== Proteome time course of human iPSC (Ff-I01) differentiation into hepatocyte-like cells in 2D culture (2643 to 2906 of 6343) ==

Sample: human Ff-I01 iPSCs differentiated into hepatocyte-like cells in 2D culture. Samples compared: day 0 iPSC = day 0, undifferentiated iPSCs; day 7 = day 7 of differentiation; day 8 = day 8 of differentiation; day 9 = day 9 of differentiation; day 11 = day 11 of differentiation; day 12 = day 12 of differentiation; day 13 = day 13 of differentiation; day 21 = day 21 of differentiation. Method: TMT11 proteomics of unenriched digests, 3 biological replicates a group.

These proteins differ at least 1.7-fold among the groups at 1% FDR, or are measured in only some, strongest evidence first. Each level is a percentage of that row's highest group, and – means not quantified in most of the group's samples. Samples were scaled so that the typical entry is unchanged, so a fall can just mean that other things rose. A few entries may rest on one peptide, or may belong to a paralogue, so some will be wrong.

symbol	protein	day 0 iPSC	day 7	day 8	day 9	day 11	day 12	day 13	day 21
HK1	Hexokinase-1	100	54	62	48	36	30	26	54
ITGB1	Integrin beta-1	30	36	47	51	62	79	95	100
MAP7D2	MAP7 domain-containing protein 2	32	31	35	36	55	63	81	100
MPHOSPH8	M-phase phosphoprotein 8	61	100	98	82	81	78	61	28
QRICH1	Transcriptional regulator QRICH1	100	70	59	60	52	43	39	24
ARFGEF2	Brefeldin A-inhibited guanine nucleotide-exchange protein 2	34	34	40	39	41	44	59	100
EFNA5	Ephrin-A5	17	53	82	59	62	98	100	45
MELTF	Melanotransferrin	21	30	27	28	46	61	100	92
RPAP2	Putative RNA polymerase II subunit B1 CTD phosphatase RPAP2	100	52	49	41	41	42	33	24
RGPD5	RANBP2-like and GRIP domain-containing protein 5/6	47	72	100	91	24	22	13	13
PPM1G	Protein phosphatase 1G	100	54	46	51	42	31	30	20
PANK1	Pantothenate kinase 1	100	24	33	29	47	58	52	27
GORASP2	Golgi reassembly-stacking protein 2	27	45	40	39	41	50	63	100
TMEM205	Transmembrane protein 205	24	54	58	42	40	50	45	100
SUMO2	Small ubiquitin-related modifier 2	72	100	70	66	69	42	48	21
CHORDC1	Cysteine and histidine-rich domain-containing protein 1	100	52	44	43	29	27	26	47
RAB6A	Ras-related protein Rab-6A	30	39	42	34	40	62	71	100
NUDC	Nuclear migration protein nudC	100	36	28	36	31	26	23	19
GIGYF1	GRB10-interacting GYF protein 1	100	69	69	71	63	51	46	31
DNPH1	2-deoxynucleoside 5-phosphate N-hydrolase 1	100	21	25	28	44	43	60	95
WTAP	Pre-mRNA-splicing regulator WTAP	58	100	80	71	53	47	48	27
MYADM	Myeloid-associated differentiation marker	16	100	69	62	46	44	39	78
NOS1AP	Carboxyl-terminal PDZ ligand of neuronal nitric oxide synthase protein	81	55	44	40	32	36	43	100
CACNG6	Voltage-dependent calcium channel gamma-6 subunit	35	40	35	42	67	88	100	99
PGRMC1	Membrane-associated progesterone receptor component 1	25	60	69	58	74	100	93	100
RAB43	Ras-related protein Rab-43	29	39	44	38	61	87	94	100
HYPK	Huntingtin-interacting protein K	100	26	23	30	32	24	22	22
PPIL3	Peptidyl-prolyl cis-trans isomerase	100	57	49	45	38	34	31	31
PBRM1	Protein polybromo-1	49	76	88	100	83	71	48	27
UQCR10	Cytochrome b-c1 complex subunit 9	45	34	35	35	42	59	63	100
STAU2	Double-stranded RNA-binding protein Staufen homolog 2	86	66	86	91	100	99	78	35
CDC16	Cell division cycle protein 16 homolog	100	43	44	43	41	37	33	32
NOL12	Nucleolar protein 12	54	100	59	45	44	37	45	28
ZC3H11A	Zinc finger CCCH domain-containing protein 11A	44	100	79	69	65	52	49	31
SAP30L	Histone deacetylase complex subunit SAP30L	32	95	89	91	94	93	100	63
MTMR2	Phosphatidylinositol-3,5-bisphosphate 3-phosphatase MTMR2	100	43	47	50	43	36	32	27
CALU	Calumenin	33	33	31	33	49	75	94	100
PTK2	Focal adhesion kinase 1	100	29	35	46	68	67	73	66
NECAP1	Adaptin ear-binding coat-associated protein 1	100	35	34	19	31	39	46	90
GDPD1	Lysophospholipase D GDPD1	27	85	100	90	76	87	62	44
MFF	Mitochondrial fission factor	23	33	44	34	50	80	100	49
ITGAV	Integrin alpha-V	29	66	80	84	82	81	92	100
CLPTM1L	Lipid scramblase CLPTM1L	24	51	48	41	47	62	65	100
MAGOH	Protein mago nashi homolog	82	100	91	79	63	58	55	33
DDHD1	Phospholipase DDHD1	34	51	55	100	67	36	31	19
SAMD1	Sterile alpha motif domain-containing protein 1	100	98	89	63	57	44	45	29
C17orf62	Cytochrome b-245 chaperone 1	28	58	58	57	64	66	65	100
NUP62	Nuclear pore glycoprotein p62	83	100	76	69	54	44	42	29
PINX1	PIN2/TERF1-interacting telomerase inhibitor 1	100	79	72	58	53	50	35	26
SELS	Selenoprotein S	20	77	100	87	74	98	82	67
UTP14A	U3 small nucleolar RNA-associated protein 14 homolog A	86	100	81	56	56	52	48	28
DNAJC9	DnaJ homolog subfamily C member 9	100	57	52	58	46	36	31	23
PPP3CA	Protein phosphatase 3 catalytic subunit alpha	100	33	35	35	35	42	44	60
CUL4A	Cullin-4A	100	54	50	51	54	51	45	33
DMD	Dystrophin	15	28	24	32	52	67	95	100
ANKRD28	Serine/threonine-protein phosphatase 6 regulatory ankyrin repeat subunit A	100	50	59	54	42	36	29	29
NMNAT1	Nicotinamide/nicotinic acid mononucleotide adenylyltransferase 1	37	93	80	75	79	79	82	100
ANK3	Ankyrin-3	57	30	63	96	100	73	72	37
C1D	Nuclear nucleic acid-binding protein C1D	73	100	76	73	60	51	50	32
AP1B1	AP-1 complex subunit beta-1	50	33	34	40	48	54	60	100
ARHGAP4	Rho GTPase-activating protein 4	100	38	41	41	32	28	22	28
DDX20	Probable ATP-dependent RNA helicase DDX20	100	67	63	56	50	37	36	25
UTP15	U3 small nucleolar RNA-associated protein 15 homolog	95	100	90	72	67	62	53	32
PNPLA6	Patatin-like phospholipase domain-containing protein 6	29	78	100	76	65	76	78	83
COL6A2	Collagen alpha-2(VI) chain	26	50	55	37	48	74	100	50
DNAJC17	DnaJ homolog subfamily C member 17	98	100	83	72	63	51	43	26
CNEP1R1	Nuclear envelope phosphatase-regulatory subunit 1	21	91	97	83	77	100	95	89
STAT3	Signal transducer and activator of transcription 3	100	47	36	34	29	25	29	64
ELP6	Elongator complex protein 6	100	58	72	57	44	44	36	14
CDK6	Cyclin-dependent kinase 6	46	100	91	87	70	59	49	26
HNRNPDL	Heterogeneous nuclear ribonucleoprotein D-like	59	100	83	79	70	49	53	28
DUSP23	Dual specificity protein phosphatase 23	87	36	36	37	35	40	46	100
GATAD2A	Transcriptional repressor p66-alpha	67	100	74	65	55	47	47	33
POLR2H	DNA-directed RNA polymerases I, II, and III subunit RPABC3	100	61	57	58	53	50	43	32
WRAP53	Telomerase Cajal body protein 1	100	72	67	60	47	40	40	35
PPTC7	Protein phosphatase PTC7 homolog	27	33	28	37	46	53	68	100
NAPA	Alpha-soluble NSF attachment protein	47	38	35	36	34	40	43	100
KLHL7	Kelch-like protein 7	100	81	93	94	56	45	42	35
GSTM1	Glutathione S-transferase Mu 1	100	34	31	37	27	28	23	34
RNF149	E3 ubiquitin-protein ligase RNF149	26	26	29	26	48	67	100	72
CCT8	T-complex protein 1 subunit theta	100	56	50	55	43	38	30	27
ATAD2B	ATPase family AAA domain-containing protein 2B	68	92	100	82	78	78	71	28
PARP2	Poly [ADP-ribose] polymerase	78	100	95	74	60	46	43	33
NOMO1	BOS complex subunit NOMO1	25	77	56	58	60	72	78	100
GOSR1	Golgi SNAP receptor complex member 1	23	50	49	44	50	58	68	100
GNAS	Guanine nucleotide-binding protein G(s) subunit alpha isoforms short	24	59	63	53	46	53	57	100
MOGS	Mannosyl-oligosaccharide glucosidase	25	47	52	41	51	71	78	100
E7ETU3		28	59	64	61	73	80	100	99
MYH10	Myosin-10	100	36	39	50	79	94	96	78
PTK7	Inactive tyrosine-protein kinase 7	81	92	100	88	90	92	84	31
YIPF1	Protein YIPF	33	40	36	35	43	53	63	100
C5orf24	UPF0461 protein C5orf24	37	69	71	60	82	100	95	27
ZNF521	Zinc finger protein 521	31	71	71	65	57	44	53	100
SPTAN1	Spectrin alpha chain, non-erythrocytic 1	40	35	38	43	50	49	60	100
EXOSC3	Exosome complex component RRP40	88	100	87	73	67	57	55	37
LHFPL2	LHFPL tetraspan subfamily member 2 protein	22	100	71	85	59	56	63	29
MFGE8	Lactadherin	100	26	32	44	54	51	63	33
NFU1	NFU1 iron-sulfur cluster scaffold homolog, mitochondrial	37	35	33	35	36	40	53	100
SMNDC1	Survival of motor neuron-related-splicing factor 30	75	100	69	70	65	53	49	31
TTC12	Tetratricopeptide repeat protein 12	100	28	38	41	51	44	42	18
B3GLCT	Beta-1,3-glucosyltransferase	29	84	70	81	74	70	100	94
DCXR	L-xylulose reductase	25	48	59	63	74	80	100	87
VAT1	Synaptic vesicle membrane protein VAT-1 homolog	29	35	45	40	43	48	52	100
GLG1	Golgi apparatus protein 1	43	31	43	38	60	86	100	68
RAB7A	Ras-related protein Rab-7a	25	57	60	46	57	71	81	100
STAT5B	Signal transducer and activator of transcription 5B	100	54	50	48	40	33	27	27
NIPBL	Nipped-B-like protein	55	97	99	100	91	77	67	33
HNRNPK	Heterogeneous nuclear ribonucleoprotein K	95	100	97	97	80	70	71	35
HNRNPL	Heterogeneous nuclear ribonucleoprotein L	62	100	86	81	68	58	58	28
LETM1	Mitochondrial proton/calcium exchanger protein	27	41	46	36	49	55	67	100
NAA20	N-alpha-acetyltransferase 20	100	25	26	23	28	26	25	27
ZNF646	Zinc finger protein 646	15	100	82	60	54	53	30	16
CHPT1	Cholinephosphotransferase 1	11	17	24	18	20	34	38	100
LONP1	Lon protease homolog, mitochondrial	33	40	39	29	30	34	42	100
TMEM68	DGAT1/2-independent enzyme synthesizing storage lipids	23	98	100	88	78	83	66	64
NXT1	NTF2-related export protein 1	48	100	83	88	58	56	55	30
SLC38A7	Sodium-coupled neutral amino acid transporter 7	27	60	55	60	55	54	61	100
ZFAND2B	AN1-type zinc finger protein 2B	26	38	40	40	65	63	81	100
STK38L	Serine/threonine-protein kinase 38-like	100	69	61	61	46	41	38	29
PRKRIP1	PRKR-interacting protein 1	67	100	77	88	67	51	48	29
TTC28	Tetratricopeptide repeat protein 28	100	31	35	37	37	39	35	32
STRBP	Spermatid perinuclear RNA-binding protein	100	72	65	62	54	52	61	32
ARCN1	Coatomer subunit delta	40	27	29	39	48	52	59	100
EPS8L1	Epidermal growth factor receptor kinase substrate 8-like protein 1	32	25	33	27	29	34	30	100
JRK	Jerky protein homolog	100	71	76	95	75	52	37	23
CDC73	Parafibromin	67	100	95	87	71	61	58	35
COPS8	COP9 signalosome complex subunit 8	100	51	53	49	42	39	29	25
RBMXL1	RNA binding motif protein, X-linked-like-1	30	100	99	82	62	62	61	33
TNRC18	Trinucleotide repeat-containing gene 18 protein	30	100	92	78	80	63	68	45
DNAJC16	DnaJ homolog subfamily C member 16	26	80	85	67	76	93	100	76
SLFN5	Schlafen family member 5	41	99	98	100	77	48	37	29
ARHGEF12	Rho guanine nucleotide exchange factor 12	64	32	41	46	69	75	100	89
SPCS3	Signal peptidase complex subunit 3	30	81	62	55	55	61	65	100
EIF1AD	Probable RNA-binding protein EIF1AD	100	63	38	32	23	24	22	24
RBFOX2	RNA binding protein fox-1 homolog 2	65	100	85	82	77	58	66	34
MYO5C	Unconventional myosin-Vc	65	17	21	27	31	33	33	100
SRSF12	Serine/arginine-rich splicing factor 12	34	100	97	90	78	71	72	42
MFSD10	Major facilitator superfamily domain-containing protein 10	26	78	79	57	44	52	50	100
MAP3K20	Mitogen-activated protein kinase kinase kinase 20	49	40	36	32	28	25	33	100
CCT2	T-complex protein 1 subunit beta	100	64	60	63	49	44	34	28
PLSCR1	Phospholipid scramblase 1	25	100	85	71	40	43	51	52
EDEM3	ER degradation-enhancing alpha-mannosidase-like protein 3	27	98	88	80	64	72	85	100
PAAF1	Proteasomal ATPase-associated factor 1	100	56	54	53	46	37	32	26
TMEM201	Transmembrane protein 201	17	98	88	100	68	69	35	78
SAE1	SUMO-activating enzyme subunit 1	100	69	51	56	43	33	30	20
C6orf132	Uncharacterized protein C6orf132	35	29	30	36	37	34	34	100
MSI1	RNA-binding protein Musashi homolog 1	56	100	80	71	53	47	46	35
LDHB	L-lactate dehydrogenase B chain	100	19	18	26	30	28	30	31
UBE2J1	Ubiquitin-conjugating enzyme E2 J1	27	52	51	54	65	66	65	100
CLK1	Dual specificity protein kinase CLK1	26	90	100	97	59	46	39	93
MVD	Diphosphomevalonate decarboxylase	36	25	28	30	37	66	100	92
PSMG2	Proteasome assembly chaperone 2	100	32	35	36	28	29	24	24
GK	Glycerol kinase	100	62	58	47	38	32	27	59
IREB2	Iron-responsive element-binding protein 2	42	27	33	34	30	42	45	100
UIMC1	BRCA1-A complex subunit RAP80	85	100	84	69	56	39	37	45
ECHDC3	Enoyl-CoA hydratase domain-containing protein 3, mitochondrial	100	40	31	29	39	49	64	59
PLA2G12A	Group XIIA secretory phospholipase A2	23	57	56	43	49	58	77	100
SNX17	Sorting nexin-17	68	39	36	41	59	76	100	99
TSEN2	tRNA-splicing endonuclease subunit Sen2	100	65	50	53	23	22	19	12
TMEM184C	Transmembrane protein 184C	28	70	66	64	72	80	100	70
ATM	Serine-protein kinase ATM	100	33	37	36	48	51	51	56
PROCR	Endothelial protein C receptor	100	36	43	35	20	19	20	37
RMDN3	Regulator of microtubule dynamics protein 3	29	80	91	73	74	88	100	78
HAGH	Hydroxyacylglutathione hydrolase, mitochondrial	29	23	23	31	32	34	40	100
CCM2	Cerebral cavernous malformations 2 protein	36	47	57	65	83	94	100	75
CIP29	DnaJ homolog subfamily C member 14	71	100	83	74	69	57	59	36
TMX2	Thioredoxin-related transmembrane protein 2	21	66	67	51	52	53	56	100
STRAP	Serine-threonine kinase receptor-associated protein	100	41	40	42	38	36	31	28
PI4K2B	Phosphatidylinositol 4-kinase type 2-beta	28	36	49	42	47	74	90	100
COX19	Cytochrome c oxidase assembly protein COX19	27	71	56	49	56	63	76	100
AK1	Adenylate kinase isoenzyme 1	100	59	56	53	33	27	23	79
MYL12A	Myosin regulatory light chain 12A	80	29	31	43	62	72	85	100
TMF1	TATA element modulatory factor	29	56	61	42	56	84	100	94
EXOSC8	Exosome complex component RRP43	88	100	85	77	67	51	50	35
NAA50	N-alpha-acetyltransferase 50	100	35	35	37	35	28	23	26
IK	Protein Red	52	100	84	78	64	61	55	32
TSN	Translin	100	35	33	36	31	29	24	33
UQCR11	Cytochrome b-c1 complex subunit 10	77	34	37	35	39	53	67	100
WDR11	WD repeat-containing protein 11	41	37	42	44	45	54	55	100
TUT1	Speckle targeted PIP5K1A-regulated poly(A) polymerase	100	48	40	32	28	23	21	43
EXOSC2	Exosome complex component RRP4	100	98	90	82	70	56	56	40
HOMER1	Homer protein homolog 1	100	53	55	63	57	48	51	34
PCF11	Pre-mRNA cleavage complex 2 protein Pcf11	58	100	86	77	65	52	56	37
PHACTR2	Phosphatase and actin regulator	24	71	85	86	89	88	100	39
GPR107	Protein GPR107	29	65	72	60	67	82	87	100
MRM1	rRNA methyltransferase 1, mitochondrial	70	100	85	58	45	29	32	58
EMC2	ER membrane protein complex subunit 2	27	100	87	73	57	64	57	73
KNL1	Outer kinetochore KNL1 complex subunit KNL1	100	66	67	72	47	28	34	36
PALS2	Protein PALS2	100	35	31	37	47	62	75	72
BLVRA	Biliverdin reductase A	100	42	39	49	33	27	23	22
FAM64A	Protein FAM64A	100	24	30	29	16	16	16	28
PHYHD1	Phytanoyl-CoA dioxygenase domain-containing protein 1	84	20	30	28	30	27	37	100
ANKRD13A	Ankyrin repeat domain-containing protein 13A	29	37	38	38	36	47	51	100
ST14	Suppressor of tumorigenicity 14 protein	20	45	46	38	35	33	23	100
WDR43	WD repeat-containing protein 43	89	100	84	73	70	59	56	33
CDK18	Cyclin-dependent kinase 18	69	35	41	43	74	86	100	42
XPO7	Exportin-7	100	35	33	44	44	42	34	22
SEC22A	Vesicle-trafficking protein SEC22a	27	82	100	76	74	91	98	76
NOLC1	Nucleolar and coiled-body phosphoprotein 1	93	100	85	53	53	53	53	26
TET1	Methylcytosine dioxygenase TET1	53	74	100	97	65	37	31	26
GOLGA1	Golgin subfamily A member 1	32	36	38	40	42	50	61	100
LPAR2	Lysophosphatidic acid receptor 2	57	83	100	89	70	60	56	20
PRMT5	Protein arginine N-methyltransferase 5	100	51	50	53	40	33	29	31
PDPR	Pyruvate dehydrogenase phosphatase regulatory subunit, mitochondrial	72	33	39	45	64	69	73	100
FAM118A	Protein FAM118A	47	96	84	100	86	69	58	26
ARHGEF40	Rho guanine nucleotide exchange factor 40	100	48	55	55	56	51	55	30
GEMIN6	Gem-associated protein 6	100	52	48	48	40	32	32	31
TLN2	Talin-2	32	44	48	61	95	100	90	42
WDR36	WD repeat-containing protein 36	80	97	100	72	65	63	53	29
TDG	G/T mismatch-specific thymine DNA glycosylase	28	100	76	64	67	65	55	48
SLX9	Ribosome biogenesis protein SLX9 homolog	99	100	85	65	62	52	51	34
RNASET2	Ribonuclease T2	23	28	27	33	39	40	46	100
NUCB2	Nucleobindin-2	35	83	87	100	87	77	95	52
GNG5	Guanine nucleotide-binding protein G(I)/G(S)/G(O) subunit gamma-5	22	96	83	89	62	71	100	64
UBA3	NEDD8-activating enzyme E1 catalytic subunit	100	56	51	48	42	32	30	20
MAGT1	Dolichyl-diphosphooligosaccharide--protein glycosyltransferase subunit MAGT1	25	91	95	74	79	86	91	100
PDCD2L	Programmed cell death protein 2-like	100	63	60	51	38	37	33	23
DYNC2LI1	Cytoplasmic dynein 2 light intermediate chain 1	100	51	59	57	53	46	39	20
S1PR3	Sphingosine 1-phosphate receptor 3	19	100	87	80	60	71	95	58
COPB1	Coatomer subunit beta	57	29	33	39	50	58	64	100
SORBS3	Vinexin	38	34	32	42	66	86	92	100
CDKAL1	Threonylcarbamoyladenosine tRNA methylthiotransferase	59	99	100	85	79	71	58	27
GANAB	Neutral alpha-glucosidase AB	32	44	45	45	67	86	100	94
SEMA6D	Semaphorin-6D	16	76	77	84	100	66	76	34
PPP1R14B	Protein phosphatase 1 regulatory subunit 14B	100	29	18	16	25	36	36	27
UGT3A1	UDP-glucuronosyltransferase 3A1	16	11	18	32	43	50	40	100
SELK	Selenoprotein K	24	100	95	74	66	84	75	71
DACT2	Dapper homolog 2	13	55	51	52	100	53	58	22
RPS6KA1	Ribosomal protein S6 kinase	100	51	52	49	33	32	23	33
PRODH	Proline dehydrogenase 1, mitochondrial	34	90	100	90	63	45	45	28
UTP25	U3 small nucleolar RNA-associated protein 25 homolog	80	100	88	69	57	44	45	36
SMU1	WD40 repeat-containing protein SMU1	70	100	84	81	66	57	58	35
KNSTRN	Small kinetochore-associated protein	100	47	57	54	42	26	22	28
TUBB3	Tubulin beta-3 chain	39	85	99	100	71	57	42	25
HERC2	E3 ubiquitin-protein ligase HERC2	79	38	43	44	44	47	46	100
UBE2H	Ubiquitin-conjugating enzyme E2 H	91	28	27	26	27	34	34	100
CLIC4	Chloride intracellular channel protein 4	100	30	27	32	26	25	30	60
EEF1E1	Eukaryotic translation elongation factor 1 epsilon-1	100	41	36	40	41	37	32	26
GRAMD1A	Protein Aster-A	26	100	98	78	70	75	69	74
IFT140	Intraflagellar transport protein 140 homolog	100	42	47	58	54	48	40	29
NOM1	Nucleolar MIF4G domain-containing protein 1	57	100	84	66	56	52	50	31
CNOT8	CCR4-NOT transcription complex subunit 8	100	27	27	32	59	63	64	48
SCCPDH	Saccharopine dehydrogenase-like oxidoreductase	26	57	78	65	81	88	87	100
DUSP3	Dual specificity protein phosphatase 3	25	23	23	24	25	32	38	100
GAS2L1	GAS2-like protein 1	24	78	76	100	62	55	49	56
OPA3	Optic atrophy 3 protein	28	46	52	42	52	60	71	100
PPP6R3	Serine/threonine-protein phosphatase 6 regulatory subunit 3	100	37	37	41	40	40	30	25
DDB1	DNA damage-binding protein 1	100	45	46	52	43	35	35	31
RAB5B	Ras-related protein Rab-5B	41	87	89	88	79	95	100	25
JADE3	Protein Jade-3	100	67	62	69	47	46	38	27
ZNF574	Zinc finger protein 574	100	47	39	47	55	38	33	17
UBE2O	(E3-independent) E2 ubiquitin-conjugating enzyme	100	34	35	40	37	38	35	29
PCK2	Phosphoenolpyruvate carboxykinase [GTP], mitochondrial	31	31	31	20	21	42	50	100
VPS26A	Vacuolar protein sorting-associated protein 26A	51	32	32	41	45	46	54	100
SUGT1	Protein SGT1 homolog	100	36	33	41	31	32	28	26
UBE2I	SUMO-conjugating enzyme UBC9	100	73	58	63	54	36	36	26
BTF3	Transcription factor BTF3	100	40	36	46	38	28	26	28
ZFYVE16	Zinc finger FYVE domain-containing protein 16	53	34	41	59	59	67	72	100
PGD	6-phosphogluconate dehydrogenase, decarboxylating	100	25	24	32	37	47	48	89
NHERF2	Na(+)/H(+) exchange regulatory cofactor NHE-RF2	52	100	82	71	48	36	32	90
ZNF638	Zinc finger protein 638	43	90	100	92	79	80	75	34
PCBP2	Poly(rC)-binding protein 2	100	65	64	58	50	42	39	34
HEATR1	HEAT repeat-containing protein 1	100	97	87	69	67	61	54	32
XAB2	Pre-mRNA-splicing factor SYF1	55	100	85	80	66	59	54	37